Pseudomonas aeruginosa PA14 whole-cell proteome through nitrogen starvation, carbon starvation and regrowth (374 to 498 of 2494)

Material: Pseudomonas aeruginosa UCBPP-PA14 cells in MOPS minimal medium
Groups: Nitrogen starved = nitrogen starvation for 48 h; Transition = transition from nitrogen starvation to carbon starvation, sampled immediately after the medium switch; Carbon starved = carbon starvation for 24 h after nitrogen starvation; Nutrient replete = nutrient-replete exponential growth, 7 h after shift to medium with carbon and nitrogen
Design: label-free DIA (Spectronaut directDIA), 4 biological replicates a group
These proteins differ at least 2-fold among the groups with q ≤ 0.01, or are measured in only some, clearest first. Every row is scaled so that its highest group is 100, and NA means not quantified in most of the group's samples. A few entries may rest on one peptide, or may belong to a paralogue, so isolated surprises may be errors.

PA14_34020 (GPW_gp25 domain-containing protein): Nitrogen starved = 52, Transition = 100, Carbon starved = 29, Nutrient replete = 5
PA14_21970 (Probable transcriptional regulator): Nitrogen starved = 100, Transition = 100, Carbon starved = 93, Nutrient replete = 7
PA14_63270 (Putative short-chain dehydrogenase): Nitrogen starved = 100, Transition = 93, Carbon starved = 95, Nutrient replete = 16
PA14_53390 (DegV domain-containing protein): Nitrogen starved = 5, Transition = 21, Carbon starved = 28, Nutrient replete = 100
PA14_40260 (Bacterial Ig domain-containing protein): Nitrogen starved = 100, Transition = 63, Carbon starved = 30, Nutrient replete = 1
PA14_01340 (SURF1-like protein): Nitrogen starved = 88, Transition = 100, Carbon starved = 89, Nutrient replete = 6
PA14_61190 (Putative hemolysin activation/secretion protein): Nitrogen starved = 65, Transition = 78, Carbon starved = 100, Nutrient replete = 8
acnA (Aconitate hydratase): Nitrogen starved = 100, Transition = 88, Carbon starved = 100, Nutrient replete = 15
mutY (Adenine DNA glycosylase): Nitrogen starved = 13, Transition = 19, Carbon starved = 10, Nutrient replete = 100
PA14_57900 (3-deoxy-D-manno-octulosonate 8-phosphate phosphatase KdsC): Nitrogen starved = 12, Transition = 13, Carbon starved = 13, Nutrient replete = 100
PA14_59840 (Uncharacterized protein): Nitrogen starved = 100, Transition = 86, Carbon starved = 94, Nutrient replete = 14
PA14_72020 (Glycosyltransferase): Nitrogen starved = 15, Transition = 21, Carbon starved = 9, Nutrient replete = 100
PA14_25040 (Universal stress protein): Nitrogen starved = 100, Transition = 89, Carbon starved = 100, Nutrient replete = 13
yjcG (Putative sodium/proline:solute symporter): Nitrogen starved = 15, Transition = 81, Carbon starved = 100, Nutrient replete = 12
PA14_21510 (3-isopropylmalate dehydratase): Nitrogen starved = 84, Transition = 86, Carbon starved = 100, Nutrient replete = 11
mgtA (Magnesium-transporting ATPase, P-type 1): Nitrogen starved = 2, Transition = 9, Carbon starved = 4, Nutrient replete = 100
PA14_16180 (Flotillin family protein): Nitrogen starved = 13, Transition = 8, Carbon starved = 8, Nutrient replete = 100
prpD (2-methylcitrate dehydratase): Nitrogen starved = 100, Transition = 76, Carbon starved = 72, Nutrient replete = 15
PA14_35780 (Ferritin-like domain-containing protein): Nitrogen starved = 4, Transition = 5, Carbon starved = NA, Nutrient replete = 100
gltB (Putative binding protein component of ABC sugar transporter): Nitrogen starved = 88, Transition = 93, Carbon starved = 100, Nutrient replete = 12
PA14_68100 (Methyltranfer_dom domain-containing protein): Nitrogen starved = NA, Transition = 1, Carbon starved = NA, Nutrient replete = 100
wbpM (Nucleotide sugar epimerase/dehydratase WbpM): Nitrogen starved = 7, Transition = 10, Carbon starved = 11, Nutrient replete = 100
PA14_37410 (Methyltransferase): Nitrogen starved = 100, Transition = 38, Carbon starved = 2, Nutrient replete = 10
arcB (Ornithine carbamoyltransferase): Nitrogen starved = 100, Transition = 80, Carbon starved = 82, Nutrient replete = 7
PA14_43250 (CENP-V/GFA domain-containing protein): Nitrogen starved = 100, Transition = 83, Carbon starved = 70, Nutrient replete = 8
pvdD (Pyoverdine synthetase D): Nitrogen starved = 5, Transition = 2, Carbon starved = 2, Nutrient replete = 100
oprF (Major porin and structural outer membrane porin OprF): Nitrogen starved = 100, Transition = 32, Carbon starved = 32, Nutrient replete = 9
PA14_51120 (Probable acyl-CoA dehydrogenase): Nitrogen starved = 4, Transition = 32, Carbon starved = 7, Nutrient replete = 100
PA14_63840 (Putative membrane protein): Nitrogen starved = 72, Transition = 85, Carbon starved = 100, Nutrient replete = 8
gpD (Putative phage late control gene D protein): Nitrogen starved = 2, Transition = NA, Carbon starved = NA, Nutrient replete = 100
opbA (Porin): Nitrogen starved = 100, Transition = 96, Carbon starved = 98, Nutrient replete = 14
PA14_08420 (Putative HIT family protein): Nitrogen starved = 87, Transition = 77, Carbon starved = 100, Nutrient replete = 12
soxG (Sarcosine oxidase gamma subunit): Nitrogen starved = 100, Transition = 94, Carbon starved = 68, Nutrient replete = 3
miaB (tRNA-2-methylthio-N(6)-dimethylallyladenosine synthase): Nitrogen starved = 7, Transition = 13, Carbon starved = 3, Nutrient replete = 100
hpcC (5-carboxy-2-hydroxymuconate semialdehyde dehydrogenase): Nitrogen starved = 12, Transition = 17, Carbon starved = 10, Nutrient replete = 100
PA14_37630 (Putative amino acid permease): Nitrogen starved = 4, Transition = 5, Carbon starved = 5, Nutrient replete = 100
PA14_64560 (Uncharacterized protein): Nitrogen starved = 88, Transition = 100, Carbon starved = 80, Nutrient replete = 8
mexG (Putative membrane protein): Nitrogen starved = 100, Transition = 75, Carbon starved = 53, Nutrient replete = 3
fiuR (Putative transmembrane sensor): Nitrogen starved = 1, Transition = 2, Carbon starved = NA, Nutrient replete = 100
PA14_18070 (Putative periplasmic metal-binding protein): Nitrogen starved = 7, Transition = 18, Carbon starved = 9, Nutrient replete = 100
phaJ3 (Putative (R)-specific enoyl-CoA hydratase): Nitrogen starved = 81, Transition = 87, Carbon starved = 100, Nutrient replete = 14
PA14_53400 (Probable oxidoreductase): Nitrogen starved = 21, Transition = 55, Carbon starved = 3, Nutrient replete = 100
rpsA (30S ribosomal protein S1): Nitrogen starved = 17, Transition = 18, Carbon starved = 17, Nutrient replete = 100
wbpX (Glycosyltransferase WbpX): Nitrogen starved = 9, Transition = 33, Carbon starved = 9, Nutrient replete = 100
PA14_24770 (DUF883 domain-containing protein): Nitrogen starved = 95, Transition = 100, Carbon starved = 98, Nutrient replete = 12
PA14_01670 (Putative ATP-binding component of ABC transporter): Nitrogen starved = 100, Transition = 53, Carbon starved = 6, Nutrient replete = NA
PA14_47130 (DUF883 domain-containing protein): Nitrogen starved = 100, Transition = 86, Carbon starved = 74, Nutrient replete = 8
orfK (Putative UDP-N-acetylglucosamine 2-epimerase): Nitrogen starved = 14, Transition = 14, Carbon starved = 14, Nutrient replete = 100
PA14_51100 (Probable acyl-CoA dehydrogenase): Nitrogen starved = NA, Transition = 3, Carbon starved = NA, Nutrient replete = 100
fkbP-1 (Peptidyl-prolyl cis-trans isomerase): Nitrogen starved = 13, Transition = 19, Carbon starved = 9, Nutrient replete = 100
dut (Deoxyuridine 5'-triphosphate nucleotidohydrolase): Nitrogen starved = 17, Transition = 16, Carbon starved = 18, Nutrient replete = 100
PA14_52520 (Uncharacterized protein): Nitrogen starved = 6, Transition = 2, Carbon starved = 7, Nutrient replete = 100
PA14_64930 (Putative ADP-ribose pyrophosphatase): Nitrogen starved = 100, Transition = 88, Carbon starved = 87, Nutrient replete = 14
PA14_47390 (Putative transmembrane sensor): Nitrogen starved = 3, Transition = 1, Carbon starved = NA, Nutrient replete = 100
flgH (Flagellar L-ring protein): Nitrogen starved = 47, Transition = 22, Carbon starved = 9, Nutrient replete = 100
PA14_37470 (Putative flavin-dependent oxidoreductase): Nitrogen starved = 100, Transition = 55, Carbon starved = 4, Nutrient replete = 8
PA14_64010 (Putative isopentenyldiphosphate isomerase): Nitrogen starved = 26, Transition = 28, Carbon starved = 11, Nutrient replete = 100
cysD (Sulfate adenylyltransferase subunit 2): Nitrogen starved = 17, Transition = 24, Carbon starved = 22, Nutrient replete = 100
PA14_46820 (DUF899 domain-containing protein): Nitrogen starved = 8, Transition = 45, Carbon starved = 100, Nutrient replete = 2
PA14_10840 (Putative dehydrogenase): Nitrogen starved = 10, Transition = 8, Carbon starved = 5, Nutrient replete = 100
arnB (UDP-4-amino-4-deoxy-L-arabinose--oxoglutarate aminotransferase): Nitrogen starved = 20, Transition = 13, Carbon starved = 12, Nutrient replete = 100
PA14_60350 (Peptidyl-prolyl cis-trans isomerase): Nitrogen starved = 15, Transition = 18, Carbon starved = 15, Nutrient replete = 100
glpD (Glycerol-3-phosphate dehydrogenase): Nitrogen starved = 42, Transition = 22, Carbon starved = 5, Nutrient replete = 100
PA14_27720 (Uncharacterized protein): Nitrogen starved = 86, Transition = 89, Carbon starved = 100, Nutrient replete = 7
PA14_37340 (Glyoxylate carboligase): Nitrogen starved = 100, Transition = 83, Carbon starved = 89, Nutrient replete = 3
PA14_07355 (CMD domain-containing protein): Nitrogen starved = 98, Transition = 99, Carbon starved = 100, Nutrient replete = 6
PA14_54670 (3-hydroxyisobutyrate dehydrogenase): Nitrogen starved = 82, Transition = 76, Carbon starved = 100, Nutrient replete = 6
PA14_41880 (Universal stress protein): Nitrogen starved = 66, Transition = 72, Carbon starved = 100, Nutrient replete = 14
atoB (Acetyl-CoA acetyltransferase): Nitrogen starved = 100, Transition = 88, Carbon starved = 90, Nutrient replete = 16
amtB (Ammonium transporter): Nitrogen starved = 75, Transition = 83, Carbon starved = 100, Nutrient replete = 7
PA14_10950 (4HBT domain-containing protein): Nitrogen starved = 13, Transition = 27, Carbon starved = 38, Nutrient replete = 100
PA14_12330 (PhoH family protein): Nitrogen starved = 19, Transition = 21, Carbon starved = 20, Nutrient replete = 100
PA14_55200 (Probable amidase): Nitrogen starved = 89, Transition = 81, Carbon starved = 100, Nutrient replete = 12
phaD (Poly(3-hydroxyalkanoic acid) depolymerase): Nitrogen starved = 100, Transition = 98, Carbon starved = 89, Nutrient replete = 16
PA14_61010 (DUF465 domain-containing protein): Nitrogen starved = 78, Transition = 98, Carbon starved = 100, Nutrient replete = 8
hpd (4-hydroxyphenylpyruvate dioxygenase): Nitrogen starved = 92, Transition = 62, Carbon starved = 100, Nutrient replete = 5
lys (Putative lytic enzyme): Nitrogen starved = 16, Transition = 6, Carbon starved = 2, Nutrient replete = 100
leuA (2-isopropylmalate synthase): Nitrogen starved = 15, Transition = 26, Carbon starved = 19, Nutrient replete = 100
pirR (Two-component response regulator): Nitrogen starved = 8, Transition = 7, Carbon starved = 7, Nutrient replete = 100
PA14_39270 (Transporter): Nitrogen starved = 54, Transition = 66, Carbon starved = 100, Nutrient replete = 5
PA14_55920 (Putative type II secretion system protein): Nitrogen starved = 100, Transition = 97, Carbon starved = 81, Nutrient replete = 7
ftsK (DNA translocase FtsK): Nitrogen starved = 21, Transition = 25, Carbon starved = 16, Nutrient replete = 100
pckA (Phosphoenolpyruvate carboxykinase (ATP)): Nitrogen starved = 19, Transition = 20, Carbon starved = 23, Nutrient replete = 100
mmsB (3-hydroxyisobutyrate dehydrogenase): Nitrogen starved = 100, Transition = 73, Carbon starved = 79, Nutrient replete = 9
pelB (Uncharacterized protein): Nitrogen starved = 57, Transition = 84, Carbon starved = 100, Nutrient replete = 6
cyoB (Cytochrome bo(3) ubiquinol oxidase subunit 1): Nitrogen starved = 2, Transition = NA, Carbon starved = NA, Nutrient replete = 100
mexC (Multidrug efflux RND membrane fusion protein): Nitrogen starved = 20, Transition = 12, Carbon starved = 2, Nutrient replete = 100
PA14_46780 (3-dmu-9_3-mt domain-containing protein): Nitrogen starved = 47, Transition = 62, Carbon starved = 100, Nutrient replete = 11
piuA (Putative outer membrane ferric siderophore receptor): Nitrogen starved = 17, Transition = 15, Carbon starved = 17, Nutrient replete = 100
PA14_49860 (Uncharacterized protein): Nitrogen starved = 8, Transition = 8, Carbon starved = 100, Nutrient replete = NA
PA14_45970 (Putative cation-transporting P-type ATPase): Nitrogen starved = 100, Transition = 85, Carbon starved = 100, Nutrient replete = 9
pslH (Possible glycosyltransferase): Nitrogen starved = 94, Transition = 100, Carbon starved = 84, Nutrient replete = 7
rhlR (Acylhomoserine lactone dependent transcriptional regulator): Nitrogen starved = 100, Transition = 46, Carbon starved = 18, Nutrient replete = 17
PA14_22190 (Uncharacterized protein): Nitrogen starved = 6, Transition = 15, Carbon starved = NA, Nutrient replete = 100
PA14_36490 (DUF2892 domain-containing protein): Nitrogen starved = 51, Transition = 68, Carbon starved = 100, Nutrient replete = 6
PA14_50650 (N-acetyltransferase domain-containing protein): Nitrogen starved = NA, Transition = 5, Carbon starved = NA, Nutrient replete = 100
queE (7-carboxy-7-deazaguanine synthase): Nitrogen starved = 6, Transition = 21, Carbon starved = 25, Nutrient replete = 100
btuE (Glutathione peroxidase): Nitrogen starved = 100, Transition = 87, Carbon starved = 82, Nutrient replete = 18
phuS (Putative hemin degrading factor): Nitrogen starved = 3, Transition = 2, Carbon starved = 2, Nutrient replete = 100
coxG (Cytochrome c oxidase assembly protein CtaG): Nitrogen starved = 18, Transition = 100, Carbon starved = 13, Nutrient replete = 2
recA (Protein RecA): Nitrogen starved = 18, Transition = 19, Carbon starved = 13, Nutrient replete = 100
PA14_06040 (Zn_protease domain-containing protein): Nitrogen starved = 91, Transition = 91, Carbon starved = 100, Nutrient replete = 15
pqsL (Putative FAD-dependent monooxygenase): Nitrogen starved = 8, Transition = 5, Carbon starved = 1, Nutrient replete = 100
gap2 (Glyceraldehyde-3-phosphate dehydrogenase-like protein): Nitrogen starved = 17, Transition = 19, Carbon starved = 23, Nutrient replete = 100
fahA (Fumarylacetoacetase): Nitrogen starved = 100, Transition = 79, Carbon starved = 75, Nutrient replete = 11
uspA (Putative universal stress protein): Nitrogen starved = 100, Transition = 86, Carbon starved = 96, Nutrient replete = 13
PA14_27560 (Putative ATPase): Nitrogen starved = 13, Transition = 13, Carbon starved = 12, Nutrient replete = 100
yjcH (Putative membrane protein): Nitrogen starved = 18, Transition = 100, Carbon starved = 87, Nutrient replete = 10
PA14_36920 (Putative histidine kinase): Nitrogen starved = 99, Transition = 100, Carbon starved = 63, Nutrient replete = 7
PA14_23720 (Putative translation initiation inhibitor): Nitrogen starved = 79, Transition = 80, Carbon starved = 100, Nutrient replete = 15
trbG (TrbG-like protein): Nitrogen starved = 72, Transition = 84, Carbon starved = 100, Nutrient replete = 11
PA14_03720 (Putative sensory box/GGDEF domain/EAL domain protein): Nitrogen starved = 11, Transition = 12, Carbon starved = 7, Nutrient replete = 100
PA14_43760 (PBPb domain-containing protein): Nitrogen starved = 70, Transition = 80, Carbon starved = 100, Nutrient replete = 12
PA14_21670 (Secreted protein): Nitrogen starved = 100, Transition = 69, Carbon starved = 85, Nutrient replete = 4
PA14_38580 (Putative H+/gluconate symporter): Nitrogen starved = 62, Transition = 83, Carbon starved = 100, Nutrient replete = 8
PA14_29320 (Putative NADH dehydrogenase, FAD-containing subunit): Nitrogen starved = 2, Transition = 2, Carbon starved = 3, Nutrient replete = 100
opmL (Putative outer membrane protein): Nitrogen starved = 96, Transition = 93, Carbon starved = 100, Nutrient replete = 10
sdaB (L-serine dehydratase): Nitrogen starved = 84, Transition = 83, Carbon starved = 100, Nutrient replete = 11
PA14_49410 (Probable cold-shock protein): Nitrogen starved = 8, Transition = 15, Carbon starved = 8, Nutrient replete = 100
PA14_16620 (Putative phophatase): Nitrogen starved = 15, Transition = 17, Carbon starved = 9, Nutrient replete = 100
PA14_33420 (Putative hydrolase): Nitrogen starved = 64, Transition = 67, Carbon starved = 100, Nutrient replete = 15
gapB (Putative glyceraldehyde-3-phosphate dehydrogenase): Nitrogen starved = 100, Transition = 85, Carbon starved = 83, Nutrient replete = 15
PA14_24970 (Probable lipid kinase YegS-like): Nitrogen starved = 100, Transition = 88, Carbon starved = 95, Nutrient replete = 13
PA14_02730 (Putative dihydrodipicolinate synthetase): Nitrogen starved = 19, Transition = 15, Carbon starved = 7, Nutrient replete = 100
PA14_53000 (Putative pterin-4-alpha-carbinolamine dehydratase): Nitrogen starved = 100, Transition = 87, Carbon starved = 91, Nutrient replete = 16